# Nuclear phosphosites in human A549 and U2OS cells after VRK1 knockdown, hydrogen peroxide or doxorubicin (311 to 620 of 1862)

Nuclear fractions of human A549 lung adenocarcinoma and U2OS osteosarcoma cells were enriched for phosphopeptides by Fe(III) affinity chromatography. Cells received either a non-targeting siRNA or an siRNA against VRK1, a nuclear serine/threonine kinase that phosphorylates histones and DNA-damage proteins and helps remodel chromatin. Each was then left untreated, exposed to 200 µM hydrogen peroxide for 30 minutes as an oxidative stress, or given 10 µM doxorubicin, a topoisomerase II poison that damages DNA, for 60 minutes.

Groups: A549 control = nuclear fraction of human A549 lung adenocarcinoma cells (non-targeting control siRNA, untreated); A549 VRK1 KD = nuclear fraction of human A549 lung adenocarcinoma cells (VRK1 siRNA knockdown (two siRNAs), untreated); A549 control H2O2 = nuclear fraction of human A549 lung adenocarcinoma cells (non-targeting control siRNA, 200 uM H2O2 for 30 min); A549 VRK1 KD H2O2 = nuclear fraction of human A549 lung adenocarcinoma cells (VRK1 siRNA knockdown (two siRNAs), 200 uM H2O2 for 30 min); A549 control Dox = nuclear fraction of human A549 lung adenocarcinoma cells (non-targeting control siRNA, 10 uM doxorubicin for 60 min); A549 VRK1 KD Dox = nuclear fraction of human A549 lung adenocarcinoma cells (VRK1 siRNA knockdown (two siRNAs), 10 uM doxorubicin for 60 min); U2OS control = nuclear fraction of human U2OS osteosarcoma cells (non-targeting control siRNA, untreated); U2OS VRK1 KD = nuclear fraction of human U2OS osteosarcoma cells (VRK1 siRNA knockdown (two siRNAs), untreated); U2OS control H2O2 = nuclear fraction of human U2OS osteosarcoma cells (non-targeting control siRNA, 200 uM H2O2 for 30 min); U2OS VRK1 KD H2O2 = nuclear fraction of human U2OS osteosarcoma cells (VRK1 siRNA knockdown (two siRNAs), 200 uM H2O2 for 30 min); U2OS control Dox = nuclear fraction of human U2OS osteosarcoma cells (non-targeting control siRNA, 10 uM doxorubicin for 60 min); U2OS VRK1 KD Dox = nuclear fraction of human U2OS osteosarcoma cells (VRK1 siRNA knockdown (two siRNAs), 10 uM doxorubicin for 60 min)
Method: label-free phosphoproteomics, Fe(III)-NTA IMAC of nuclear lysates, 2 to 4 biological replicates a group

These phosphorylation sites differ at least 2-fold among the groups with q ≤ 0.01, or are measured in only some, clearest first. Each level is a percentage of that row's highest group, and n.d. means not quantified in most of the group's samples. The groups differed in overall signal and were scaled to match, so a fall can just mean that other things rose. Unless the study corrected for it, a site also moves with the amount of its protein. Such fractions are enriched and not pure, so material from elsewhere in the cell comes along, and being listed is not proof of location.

symbol	residue	accession	A549 control	A549 VRK1 KD	A549 control H2O2	A549 VRK1 KD H2O2	A549 control Dox	A549 VRK1 KD Dox	U2OS control	U2OS VRK1 KD	U2OS control H2O2	U2OS VRK1 KD H2O2	U2OS control Dox	U2OS VRK1 KD Dox
RPS6	S235	P62753	78	63	80	66	100	78	19	15	22	17	26	22
PALLD	S893	Q8WX93	27	14	13	11	32	23	40	37	50	59	89	100
ATRX	S594	P46100	98	100	74	98	72	85	38	29	39	29	34	29
TJP2	S1159	Q9UDY2	22	18	17	21	18	26	62	95	66	80	78	100
KRT18	S323	P05783	94	84	100	98	97	84	n.d.	n.d.	14	n.d.	21	28
DES	S32	P17661	92	100	2	n.d.	n.d.	n.d.	n.d.	n.d.	94	n.d.	n.d.	n.d.
EPB41L2	S614	O43491	21	n.d.	14	12	25	18	50	50	42	61	100	98
CAV2	S20	P51636	94	81	100	80	90	68	30	22	35	17	42	28
SIPA1L1	S1116	O43166	n.d.	n.d.	17	22	22	22	31	49	59	100	51	64
PALM2AKAP2	S1009	Q9Y2D5	15	18	23	21	21	23	65	78	78	100	89	88
CDC5L	T377	Q99459	40	51	65	78	16	12	86	87	97	100	35	n.d.
MSH6	S14	P52701	n.d.	n.d.	n.d.	n.d.	71	74	9	n.d.	n.d.	n.d.	76	100
GPRC5A	Y317	Q8NFJ5	92	100	81	92	74	91	29	20	25	17	27	19
SMARCAD1	S124 and/or S127 and/or S132	Q9H4L7	7	n.d.	n.d.	n.d.	43	60	n.d.	n.d.	n.d.	n.d.	98	100
ARHGAP21	S616	Q5T5U3	99	100	64	75	77	63	33	34	34	34	29	11
ANLN	S323	Q9NQW6	12	16	17	20	32	38	47	63	63	84	73	100
LIMCH1	S233	Q9UPQ0	100	90	64	68	61	62	24	19	22	20	36	31
ADD1	S358	P35611	19	19	24	20	19	20	100	92	74	70	82	76
PPP1R9B	S100	Q96SB3	19	36	57	62	56	46	38	61	68	100	61	74
SAFB	S601	Q15424	26	20	28	30	21	18	81	93	100	97	38	39
MATR3	S63	P43243	20	16	25	21	10	n.d.	53	100	78	72	49	n.d.
EAPP	S109 and/or S111	Q56P03	100	85	63	74	62	59	32	25	34	30	30	30
KAT5	S202	Q92993	8	n.d.	n.d.	n.d.	10	n.d.	80	95	88	82	100	n.d.
MAP1B	S937	P46821	61	n.d.	n.d.	n.d.	5	n.d.	83	87	n.d.	n.d.	7	100
CDC5L	T385	Q99459	40	51	65	78	16	12	77	87	97	100	35	n.d.
CAV2	Y19	P51636	94	81	100	80	90	68	30	22	35	17	42	28
SIPA1L3	S97	O60292	92	94	96	94	100	94	24	25	28	23	33	26
HMGA2	S101	P52926	14	22	11	25	14	22	52	79	51	100	26	65
ARHGEF17	S735	Q96PE2	58	31	48	29	49	34	100	97	99	89	88	75
LMO7	S1493	Q8WWI1	67	65	100	85	96	82	29	21	38	31	33	32
PKP2	S135	Q99959	33	37	100	72	89	54	13	13	15	14	13	14
SYNPO2	S604	Q9UMS6	100	78	76	78	78	69	25	20	31	23	27	21
LMNA	S22	P02545	53	90	70	100	83	98	14	29	24	31	32	34
LUZP1	S574	Q86V48	29	23	22	24	34	19	76	96	88	100	61	75
PDE8A	S457	O60658	60	77	67	100	80	93	28	32	29	34	30	29
TARBP2	S152	Q15633	96	100	74	72	62	63	32	25	24	22	26	22
KRT8	S410	P05787	100	92	96	97	73	65	30	22	20	24	18	23
MTCL1	S77	Q9Y4B5	79	100	57	76	69	82	31	34	29	27	19	n.d.
PKP3	S180	Q9Y446	79	58	100	66	87	59	8	n.d.	9	n.d.	13	9
HNRNPA2B1	S344	P22626	55	42	52	44	32	30	84	100	92	97	83	89
ZC3H11A	T321	O75152	22	40	17	24	24	40	78	100	64	87	59	68
DDX41	S66	Q9UJV9	64	70	62	62	77	100	30	28	31	26	40	34
SIPA1L1	S1565	O43166	36	30	27	23	14	34	71	74	76	73	75	100
MISP	S84	Q8IVT2	74	58	100	73	100	56	25	16	33	23	31	21
LMO7	S1593	Q8WWI1	95	98	98	88	100	83	36	33	36	32	35	24
SIPA1L3	S172	O60292	79	84	79	86	94	100	24	23	28	29	27	16
ITPRID2	S1060	P28290	69	74	41	74	45	100	14	21	25	15	22	28
ESS2	S292	Q96DF8	43	46	64	48	11	9	100	99	85	80	25	17
HDGF	S165	P51858	26	23	32	23	20	14	71	100	77	80	65	57
CHAMP1	S386	Q96JM3	37	30	40	34	25	28	87	96	100	96	72	76
ACBD5	S200	Q5T8D3	77	77	74	91	100	94	19	23	23	17	28	26
MYO18A	S2041	Q92614	100	81	62	75	72	88	33	26	28	28	35	39
CBX3	S176	Q13185	21	25	42	43	59	62	19	20	38	41	100	85
RPS6	S236	P62753	33	38	62	42	100	53	20	16	18	15	29	17
PACSIN3	S354	Q9UKS6	38	28	31	27	46	34	79	85	71	89	89	100
LIMA1	S609	Q9UHB6	28	43	26	41	22	38	63	100	69	95	62	84
MYL12A/MYL12B/MYL9	S19	P19105	27	36	36	32	74	39	23	19	19	15	100	62
ACTL6A	S233	O96019	39	31	33	33	26	31	64	78	72	78	84	100
SF3B1	T426	O75533	71	81	90	100	29	25	68	68	81	79	47	41
RSF1	S1221 and/or S1223	Q96T23	7	n.d.	n.d.	n.d.	19	28	50	69	49	52	80	100
LMO7	S895	Q8WWI1	100	81	73	76	66	74	42	33	30	23	31	32
LARP1	S517	Q6PKG0	97	89	78	83	100	85	37	34	29	20	46	34
NUP153	S217	P49790	30	21	78	65	100	93	18	16	40	42	50	55
MATR3	T150	P43243	26	21	100	81	46	26	22	32	49	64	34	40
PDE8A/PDE8B	S386	O60658	44	69	66	100	75	77	17	23	27	30	32	27
NUCKS1	S113	Q9H1E3	n.d.	n.d.	n.d.	n.d.	25	37	4	n.d.	n.d.	n.d.	77	100
LMNB1/LMNB2	S391	P20700	35	37	29	38	25	36	77	90	81	100	82	92
NES	S746	P48681	7	n.d.	n.d.	n.d.	n.d.	n.d.	45	73	63	100	71	89
HIRIP3	S223	Q9BW71	32	28	30	30	54	51	38	54	52	71	87	100
PNN	S66	Q9H307	37	17	93	44	57	35	66	20	100	49	64	34
XRN2	S471	Q9H0D6	50	37	n.d.	38	100	84	13	13	18	10	21	15
CTDSPL2	S104	Q05D32	33	n.d.	39	23	26	17	76	83	79	100	73	76
PKP4	S273	Q99569	100	83	73	74	91	75	31	28	35	25	34	29
MDC1	S453	Q14676	n.d.	n.d.	22	16	14	21	63	95	100	93	85	89
RBM14	S520	Q96PK6	n.d.	n.d.	68	61	12	n.d.	48	54	100	98	48	n.d.
DDX24	S82	Q9GZR7	53	64	75	74	100	75	18	17	21	17	34	23
UBR5	S1549	O95071	100	85	79	84	66	50	21	22	18	19	20	20
EPB41L1	T475	Q9H4G0	68	66	59	55	100	63	32	29	23	21	38	21
EPN1	S435	Q9Y6I3	77	65	100	85	69	82	38	23	15	24	36	39
RBM14	S651	Q96PK6	18	34	33	40	36	34	63	90	76	100	39	45
LARP1	T376	Q6PKG0	79	84	58	68	100	79	33	24	30	28	41	32
THRAP3	S377	Q9Y2W1	30	27	51	43	32	24	37	45	64	100	34	43
HNRNPA0	S84	Q13151	9	67	60	65	39	n.d.	50	62	81	100	62	83
ADD3	S681	Q9UEY8	23	27	30	26	28	24	100	80	88	69	99	98
HNF1B	S49	P35680	50	68	77	75	100	96	17	16	25	15	29	24
EPB41L1	S510	Q9H4G0	77	61	40	50	100	80	24	19	19	18	34	26
XIRP1	S295	Q702N8	5	n.d.	n.d.	n.d.	n.d.	n.d.	64	89	71	100	63	97
MDC1	S402 and/or T404	Q14676	34	27	26	22	18	22	76	94	100	89	53	55
EEF1B2	S106	P24534	96	51	44	44	62	100	21	19	18	15	66	77
MISP	S395	Q8IVT2	53	25	100	55	64	43	15	13	24	13	15	14
KAT7	S57	O95251	11	11	n.d.	n.d.	9	27	100	80	64	52	51	58
RBM14	S620	Q96PK6	17	24	18	18	18	17	72	100	56	59	27	31
TRIM33	S862	Q9UPN9	41	32	14	24	92	84	33	30	n.d.	31	86	100
DBN1	S337	Q16643	29	20	21	21	20	25	78	77	85	79	89	100
CENPC	S177	Q03188	23	30	26	28	31	30	90	100	83	76	63	60
AFAP1	S277	Q8N556	78	76	97	86	100	89	31	27	33	26	28	21
CDC5L	T424	Q99459	60	55	69	72	29	27	85	100	84	95	40	34
TP53BP1	S1002	Q12888	9	n.d.	21	25	41	47	15	n.d.	52	43	94	100
CTNND1	S230	O60716	86	67	63	66	100	82	19	25	16	29	49	38
MARCKSL1	S104	P49006	6	n.d.	100	22	6	11	18	24	26	31	31	27
HMGA1	S9	P17096	6	n.d.	26	53	19	28	n.d.	44	64	100	58	87
HIRIP3	T84 and/or S87	Q9BW71	32	34	36	29	60	44	60	86	54	76	98	100
KIF18B	S633	Q86Y91	20	27	30	40	49	41	54	67	74	87	93	100
PBX2	S330	P40425	n.d.	n.d.	n.d.	n.d.	9	n.d.	75	100	51	63	46	43
EIF3C/EIF3CL	S39	Q99613	87	75	68	66	100	68	30	27	25	24	39	29
MEPCE	T213	Q7L2J0	20	22	20	21	87	66	29	29	22	26	93	100
LIMCH1	T215	Q9UPQ0	100	96	68	65	79	87	26	41	18	19	40	36
KRT18	S420	P05783	94	57	89	92	100	79	n.d.	n.d.	14	n.d.	n.d.	n.d.
SAFB2/SAFB	S234	Q14151	25	30	50	47	50	53	69	62	81	84	100	95
STAG1	S1138 and/or S1142	Q8WVM7	25	18	29	28	50	47	46	48	62	52	97	100
CCAR2	S675 and/or S678 and/or S681	Q8N163	98	74	100	73	25	19	63	50	66	55	44	40
CANX	S583	P27824	58	52	56	53	100	67	22	24	17	16	25	22
NELFA	S363	Q9H3P2	74	59	91	71	14	n.d.	92	87	100	86	n.d.	n.d.
ABLIM1	S455	O14639	21	19	37	30	32	25	84	93	100	96	57	44
HIRIP3	S159 and/or S160	Q9BW71	26	25	25	25	59	60	49	72	49	65	100	99
SIPA1L3	T1699	O60292	100	82	61	72	68	76	n.d.	n.d.	n.d.	n.d.	16	n.d.
SMC3	S1067	Q9UQE7	85	100	91	83	73	67	30	26	37	21	28	31
UTP14A	S453	Q9BVJ6	n.d.	17	36	42	82	100	18	16	31	31	83	65
EPB41L2	Y623	O43491	16	n.d.	12	n.d.	11	n.d.	81	80	47	78	100	81
LMO7	S246	Q8WWI1	30	20	36	39	32	25	95	83	84	100	58	52
DMTN	S226	Q08495	100	88	88	81	83	73	41	30	40	33	43	28
SF3B1	T350	O75533	67	74	100	n.d.	50	n.d.	4	n.d.	93	n.d.	n.d.	n.d.
SYNM	S429	O15061	100	49	47	37	48	48	19	11	15	12	17	10
ZNF532	S314	Q9HCE3	n.d.	13	17	11	11	12	78	100	63	62	35	33
SYNPO	S289	Q8N3V7	15	8	n.d.	n.d.	8	9	87	100	75	65	31	29
WAPL	S221 and/or S226	Q7Z5K2	33	36	30	34	31	35	70	91	69	65	74	100
MAP1A	S1600	P78559	7	n.d.	n.d.	n.d.	n.d.	n.d.	46	67	39	58	100	91
MDC1	S108	Q14676	20	18	21	19	23	22	67	100	75	78	61	80
POF1B	S98	Q8WVV4	70	99	96	100	79	67	6	n.d.	9	n.d.	n.d.	n.d.
MEPCE	S69	Q7L2J0	15	n.d.	17	14	88	69	24	25	20	22	81	100
AFDN	S1275	P55196	36	35	31	30	26	28	78	97	74	100	78	68
DTX2	S360	Q86UW9	99	100	58	n.d.	97	83	9	n.d.	n.d.	n.d.	28	n.d.
VIM	S459	P08670	32	33	18	25	18	18	72	100	87	93	56	54
LMO7	S867	Q8WWI1	87	100	88	95	55	83	41	34	45	37	38	23
KIF1C	S915	O43896	90	100	79	91	74	66	33	24	24	24	26	22
FAM83H	S914	Q6ZRV2	89	90	100	89	86	81	31	38	36	36	32	37
AHNAK	S4986	Q09666	68	33	100	44	59	49	19	16	15	21	31	22
FAM83H	S881	Q6ZRV2	90	81	100	79	78	70	30	35	30	37	27	31
TRIM28	S473	Q13263	47	40	90	100	64	66	21	27	37	43	35	41
ABLIM1	S706	O14639	29	22	29	27	37	27	91	86	83	74	100	79
SRPK2	S494	P78362	64	55	85	60	100	71	33	27	28	28	33	25
KRT8	S258	P05787	25	97	21	100	17	29	13	12	9	8	10	6
CDK13	S315 and/or S317 and/or S325	Q14004	77	77	76	80	100	97	38	37	29	30	45	36
RYBP	S99	Q8N488	18	n.d.	10	n.d.	9	13	82	100	53	81	44	59
PRRC2C	S1544	Q9Y520	77	72	56	66	100	91	23	20	21	23	44	37
GPRC5A	Y350	Q8NFJ5	100	73	100	85	63	53	23	16	31	17	n.d.	n.d.
PLEKHA6	S867	Q9Y2H5	60	100	67	85	85	91	20	16	16	14	17	n.d.
POGZ	S425	Q7Z3K3	26	23	32	20	31	22	88	100	71	56	66	45
PHF12	S142	Q96QT6	7	n.d.	n.d.	n.d.	11	n.d.	n.d.	n.d.	n.d.	100	n.d.	n.d.
ACBD5	S196	Q5T8D3	74	74	72	86	100	90	18	21	23	24	29	24
SIPA1L1	S1127	O43166	31	n.d.	18	23	21	n.d.	82	96	98	93	93	100
LARP1	T788	Q6PKG0	82	62	68	66	100	75	30	26	32	30	44	38
PLEKHA7	S867	Q6IQ23	92	91	90	98	100	99	28	30	36	26	30	32
EIF3B	S83	P55884	90	93	56	66	81	100	45	36	31	24	60	53
SRSF2	S187	Q01130	n.d.	n.d.	n.d.	n.d.	8	3	74	100	31	35	n.d.	n.d.
GIGYF2	S236 and/or S242	Q6Y7W6	69	76	74	97	100	97	26	20	40	49	56	61
MDC1	S1775	Q14676	25	24	35	38	53	49	66	58	70	75	94	100
THRAP3	S575	Q9Y2W1	38	28	67	40	44	30	55	81	70	100	59	82
CHAMP1	S87	Q96JM3	32	19	n.d.	n.d.	28	19	100	87	90	82	85	84
MDC1	S299 and/or T301	Q14676	34	28	28	27	32	30	87	100	88	99	57	86
MDC1	S495 and/or S498	Q14676	38	34	24	25	17	28	92	100	83	94	72	93
ATRX	S634	P46100	100	53	64	76	69	28	32	23	31	19	23	12
FAM83H	S411	Q6ZRV2	82	100	62	95	53	68	n.d.	30	23	31	36	41
CHD1	S1539	O14646	25	n.d.	n.d.	n.d.	100	n.d.	31	n.d.	n.d.	n.d.	3	n.d.
TRIM33	T1102 and/or S1105	Q9UPN9	55	44	30	31	64	60	26	18	19	25	79	100
CEBPD	S191	P49716	100	68	73	70	61	68	27	22	31	21	25	23
ZMYM3	S464	Q14202	33	35	36	32	31	30	96	100	84	86	82	80
ATAD2	T142	Q6PL18	7	n.d.	n.d.	n.d.	25	n.d.	87	100	76	95	n.d.	64
H1-3	T180	P16402	33	100	37	47	36	45	12	n.d.	9	5	7	5
MAP1A	S2664	P78559	n.d.	n.d.	n.d.	n.d.	9	n.d.	71	94	58	81	66	100
G3BP2	T227	Q9UN86	68	95	76	86	100	95	27	24	31	27	46	44
VIM	S420	P08670	46	38	29	37	19	17	88	74	100	93	74	55
PIK3C2A	S338	O00443	74	84	94	82	93	100	29	27	34	40	43	31
MATR3	S14	P43243	25	23	62	49	36	28	50	61	85	100	79	81
ZC3H11A/ZC3H11B	S758	O75152	17	27	21	29	30	34	84	100	62	66	66	71
TJP2	S244	Q9UDY2	31	27	29	27	30	27	55	90	56	93	76	100
THRAP3	S928	Q9Y2W1	19	24	28	27	22	18	86	100	49	56	48	43
ATRX	S849 and/or S850	P46100	95	92	93	95	100	80	21	19	28	n.d.	11	n.d.
MLLT3	S483	P42568	69	85	92	84	91	100	26	23	34	34	38	40
SCRIB	S1306	Q14160	43	36	n.d.	19	19	31	80	82	63	64	68	100
ATAD2	S327	Q6PL18	17	32	27	33	31	31	73	88	87	100	76	82
PHF6	S138	Q8IWS0	41	37	67	62	100	76	22	19	30	25	37	28
RBM14	S527	Q96PK6	17	26	n.d.	n.d.	n.d.	19	60	100	87	n.d.	34	44
TP53BP1	S1094	Q12888	62	48	28	24	21	25	100	99	47	44	38	37
SMC1A	S966	Q14683	9	n.d.	77	67	40	31	n.d.	n.d.	72	100	51	88
EIF4G3	S1156	O43432	88	48	62	49	100	73	19	23	22	29	32	29
POLR2A	S1913	P24928	47	59	68	67	13	n.d.	91	70	97	100	37	34
TP53BP1	S1101	Q12888	62	48	28	24	21	25	100	99	45	44	38	37
LIMCH1	S303	Q9UPQ0	100	59	43	47	49	68	22	23	21	21	41	43
TRIM25	S100	Q14258	65	81	71	80	100	96	29	23	17	16	19	26
LARP1	T526	Q6PKG0	61	87	71	85	100	80	50	40	39	28	43	30
PKP3	S313	Q9Y446	33	n.d.	51	100	82	55	4	n.d.	n.d.	n.d.	n.d.	n.d.
EDC4	S879	Q6P2E9	100	81	43	59	45	45	33	23	28	22	31	27
CDC42EP4	S292	Q9H3Q1	11	n.d.	12	n.d.	9	n.d.	43	36	35	26	68	100
LIMCH1	S471	Q9UPQ0	68	65	56	74	100	99	17	n.d.	17	26	36	n.d.
SSRP1	S659	Q08945	n.d.	17	n.d.	15	28	29	49	100	39	47	42	41
NFIC	S339	P08651	47	47	51	44	31	28	85	100	76	80	62	59
LMO7	S805	Q8WWI1	65	77	100	89	71	50	32	21	28	24	20	19
ZNF638	T1851	Q14966	32	42	33	31	46	45	80	94	71	100	83	100
AHDC1	S846	Q5TGY3	20	n.d.	17	n.d.	46	58	39	36	63	41	87	100
EEF1D	S119	P29692	67	49	37	41	49	100	9	13	21	38	64	98
SPECC1L	S832	Q69YQ0	31	34	34	37	44	41	76	86	74	89	100	84
NUFIP2	S652	Q7Z417	100	61	75	63	58	59	29	22	28	22	30	32
RALY	T298	Q9UKM9	44	37	28	49	50	56	20	21	46	54	72	100
ZDHHC5	S409	Q9C0B5	100	73	44	58	61	74	41	20	27	18	37	33
ZC3HAV1	T273 and/or S275	Q7Z2W4	53	50	52	53	100	61	21	19	19	13	22	18
SRPK2	S497	P78362	64	55	85	60	100	74	33	27	28	28	33	28
MAP1B	S1881	P46821	100	12	32	13	28	38	48	46	38	34	62	41
DLG5	S1156	Q8TDM6	67	73	67	76	100	90	21	23	28	31	39	n.d.
EIF3B	S119	P55884	83	93	54	100	84	98	30	22	30	41	40	48
PPAN	S238	Q9NQ55	39	59	60	50	88	100	21	18	20	18	60	54
PPAN	S240	Q9NQ55	39	59	60	50	88	100	21	18	20	18	60	57
KRT8	S477	P05787	64	90	66	100	66	93	n.d.	n.d.	n.d.	n.d.	n.d.	10
TP53BP1	S1678	Q12888	27	32	24	28	31	28	56	100	82	85	81	73
TP53BP1	S294	Q12888	44	37	24	19	12	13	100	83	52	32	20	15
SYNPO	S882	Q8N3V7	44	23	33	18	17	21	100	90	55	40	71	69
KRT8	S22	P05787	100	84	71	40	38	34	14	n.d.	n.d.	8	n.d.	16
CDC23	S588	Q9UJX2	100	63	65	51	48	32	69	41	53	39	34	23
MATR3	S211	P43243	12	n.d.	24	n.d.	8	n.d.	41	96	72	100	24	39
RSL1D1	S392	O76021	31	87	25	61	51	100	45	47	21	42	43	47
KRT8	S442	P05787	17	100	84	94	56	58	37	35	29	21	14	7
ELOA	S137	Q14241	n.d.	n.d.	31	n.d.	100	71	6	n.d.	n.d.	n.d.	n.d.	n.d.
SSB	S366	P05455	100	84	91	95	63	54	90	92	75	81	40	30
MCRIP2	S78	Q9BUT9	61	64	70	82	86	100	16	n.d.	16	24	28	37
CSTF2T	S563	Q9H0L4	100	61	4	79	n.d.	45	78	73	69	n.d.	62	n.d.
HABP4	S108	Q5JVS0	68	77	72	84	100	81	31	28	31	27	37	29
CENPV	T101	Q7Z7K6	47	85	72	100	43	49	38	28	28	21	16	16
USP10	S576	Q14694	100	91	69	72	88	92	36	34	33	33	46	47
NSUN2	S743	Q08J23	100	85	83	81	68	57	28	13	34	12	21	11
ADD1	S465	P35611	37	29	35	24	35	27	62	70	75	76	100	86
MACF1	S2408	Q9UPN3-4	21	32	29	29	20	26	59	79	60	66	75	100
NUMA1	S1840	Q14980	13	n.d.	n.d.	n.d.	n.d.	n.d.	95	93	100	91	40	44
MEPCE	S216	Q7L2J0	24	27	25	20	74	75	32	33	20	23	67	100
PSMA3	S250	P25788	100	82	54	63	35	32	25	23	22	23	26	26
CHAMP1	S376	Q96JM3	47	25	42	9	42	36	70	78	70	73	100	93
DSP	Y172	P15924	n.d.	n.d.	n.d.	n.d.	n.d.	100	14	13	11	n.d.	14	n.d.
JUN	S63	P05412	19	26	35	38	14	12	59	49	90	100	60	51
FAM83H	S785	Q6ZRV2	49	84	100	97	75	73	35	27	36	37	23	32
DBN1	T346	Q16643	30	24	27	32	19	20	64	53	100	93	75	73
UNC93B1	S547 and/or S550	Q9H1C4	100	47	68	56	96	69	33	12	n.d.	12	n.d.	n.d.
ESS2	T3	Q96DF8	71	61	72	70	15	25	74	74	100	90	33	32
HMGA1	S99 and/or S102 and/or S103	P17096	78	66	94	100	92	100	12	8	13	13	51	37
AHNAK	S177	Q09666	100	36	60	29	45	47	28	16	18	10	29	24
MID1	S96	O15344	41	40	54	42	85	100	n.d.	n.d.	n.d.	n.d.	n.d.	13
HNRNPU	S66	Q00839	33	23	26	35	75	63	43	37	53	49	100	75
EIF4ENIF1	S564	Q9NRA8	91	100	57	93	69	87	31	32	31	30	32	33
MISP3	S208	Q96FF7	100	98	99	93	71	71	15	n.d.	18	n.d.	n.d.	n.d.
PALM	S116	O75781	14	n.d.	18	n.d.	33	16	84	65	75	68	100	85
DSP	S2606	P15924	n.d.	90	81	79	100	98	n.d.	n.d.	n.d.	n.d.	8	n.d.
ATAD2	S751	Q6PL18	8	29	39	38	34	30	91	69	100	86	78	62
PRKDC	S3205	P78527	n.d.	n.d.	75	71	81	40	7	n.d.	47	48	84	100
TRIM24	S762	O15164	25	n.d.	58	71	100	82	12	n.d.	9	n.d.	34	n.d.
ZNF532	S1140	Q9HCE3	n.d.	31	21	32	32	27	77	100	79	78	73	59
KIF4A	S801	O95239	21	21	18	21	63	45	24	21	21	33	99	100
PCM1	S1257 and/or S1260	Q15154	100	68	38	49	70	81	52	31	40	26	55	56
KRT8	S330	P05787	85	100	99	92	82	63	25	21	16	n.d.	27	n.d.
EIF4G1	S1231	Q04637	52	70	52	68	92	100	19	17	18	18	38	33
ATXN2L	S449	Q8WWM7	94	71	69	54	100	88	38	26	28	25	38	38
VIM	S73	P08670	18	15	19	18	18	14	62	100	63	90	83	86
ATRX	S704	P46100	68	53	100	83	57	49	12	n.d.	n.d.	n.d.	n.d.	n.d.
CENPF	S3054	P49454	18	n.d.	33	33	29	32	57	83	77	100	72	88
ITSN2	S110	Q9NZM3	100	96	44	65	79	63	35	n.d.	23	n.d.	31	28
HDGF	S132 and/or S133	P51858	n.d.	n.d.	n.d.	n.d.	9	n.d.	68	100	n.d.	n.d.	n.d.	n.d.
MEPCE	S60	Q7L2J0	15	n.d.	20	13	88	69	24	25	31	30	81	100
CHD4	S1308	Q14839	n.d.	n.d.	14	n.d.	51	39	26	25	38	32	100	72
AKAP13	S2728	Q12802	98	100	87	98	69	91	n.d.	n.d.	11	n.d.	n.d.	n.d.
CLSPN	S1289	Q9HAW4	38	47	26	39	37	52	79	100	80	77	81	100
MPRIP	S619	Q6WCQ1	91	50	100	61	97	48	43	28	45	25	38	21
DBN1	S342	Q16643	30	26	27	32	19	17	63	53	100	93	75	73
AFAP1	S283	Q8N556	80	76	97	77	100	89	31	26	33	28	31	13
GPRC5C	Y414	Q9NQ84	79	93	94	100	88	81	42	41	44	42	43	32
LYN	S13	P07948	59	91	74	100	64	70	32	37	35	36	34	32
RRP15	S11	Q9Y3B9	49	60	50	61	69	100	20	22	19	25	51	52
ZNF326	S114	Q5BKZ1	11	n.d.	n.d.	n.d.	n.d.	n.d.	51	82	85	100	n.d.	n.d.
CDK13	S383	Q14004	57	70	57	71	93	100	29	25	23	22	35	28
CDCA7L	S139	Q96GN5	33	33	61	43	60	45	72	80	83	85	100	99
RBM14	S521	Q96PK6	n.d.	n.d.	19	19	11	n.d.	55	46	59	100	n.d.	n.d.
FIP1L1	S496	Q6UN15	47	38	54	60	18	n.d.	61	67	90	100	47	n.d.
PRRC2C	S1263 and/or T1265 and/or T1267	Q9Y520	81	92	59	84	92	100	32	41	26	30	45	57
SQSTM1	S272	Q13501	62	100	45	89	43	78	19	24	21	16	25	25
MEPCE	S217	Q7L2J0	21	26	18	21	87	59	n.d.	22	24	33	30	100
STEAP1	S337	Q9UHE8	67	100	41	82	59	99	12	n.d.	n.d.	n.d.	n.d.	n.d.
ZC3H4	S92 and/or S94	Q9UPT8	n.d.	n.d.	n.d.	n.d.	33	6	70	n.d.	100	n.d.	38	n.d.
SF3B1	T223 and/or T227	O75533	84	69	100	81	42	31	91	87	99	99	76	59
NCOR2	S67	Q9Y618	25	n.d.	n.d.	24	32	25	50	71	57	66	74	100
CHD3	S1601 and/or S1605	Q12873	100	62	64	55	97	100	31	22	37	28	62	58
IFI16	S153	Q16666	n.d.	20	14	23	21	24	69	86	67	97	100	82
FAM120A/FAM120A2P	T428	Q9NZB2	9	n.d.	97	91	100	n.d.	n.d.	n.d.	n.d.	n.d.	n.d.	n.d.
JUN	T91	P05412	9	n.d.	n.d.	n.d.	n.d.	n.d.	19	n.d.	68	100	n.d.	n.d.
GPRC5C	Y438	Q9NQ84	100	69	50	79	68	80	15	17	23	19	23	27
SLC20A1	S265 and/or S269	Q8WUM9	12	n.d.	n.d.	n.d.	15	19	75	100	66	68	99	95
MYO18A	S2020	Q92614	95	100	91	87	97	82	45	42	40	41	34	36
MAP3K20	S633	Q9NYL2	64	90	75	52	100	60	21	n.d.	17	n.d.	29	20
SRRM2	S2706	Q9UQ35	100	67	89	74	75	65	42	23	44	30	36	23
PLEKHA4	S194	Q9H4M7	n.d.	n.d.	n.d.	n.d.	9	n.d.	78	61	100	n.d.	88	70
MYBBP1A	S11	Q9BQG0	34	77	76	100	30	29	30	28	40	36	11	n.d.
RPS3A	S263	P61247	100	81	66	57	75	60	35	28	34	27	36	35
NHSL3	S612	Q9P206	100	76	87	64	90	63	31	24	26	20	31	29
ATAD2	S61	Q6PL18	23	30	25	28	24	21	89	92	82	100	61	62
SHANK2	Y967	Q9UPX8	79	72	24	55	89	100	n.d.	n.d.	n.d.	n.d.	31	19
PSD3	S1011	Q9NYI0	n.d.	n.d.	n.d.	n.d.	n.d.	16	94	86	88	100	75	n.d.
TNKS1BP1	S672	Q9C0C2	100	57	69	60	73	82	15	27	38	43	46	46
BASP1	S194	P80723	100	84	68	69	67	74	24	17	20	23	22	n.d.
ETV6	T18 and/or S22	P41212	30	33	26	33	20	24	74	100	59	92	51	89
NIPBL	T599	Q6KC79	21	64	21	41	44	52	60	80	60	85	69	100
ADD1/ADD2/ADD3	S726	P35611	27	25	37	29	30	28	48	50	50	60	92	100
SLX4	S1185	Q8IY92	33	28	30	23	26	29	81	100	71	71	71	77
RBM14	S623	Q96PK6	22	n.d.	20	23	24	33	70	87	85	100	27	46
DDX41	S21 and/or S23	Q9UJV9	99	84	88	93	92	100	35	36	43	46	51	52
PPFIBP1	S466	Q86W92	54	36	28	30	42	38	100	92	83	78	98	76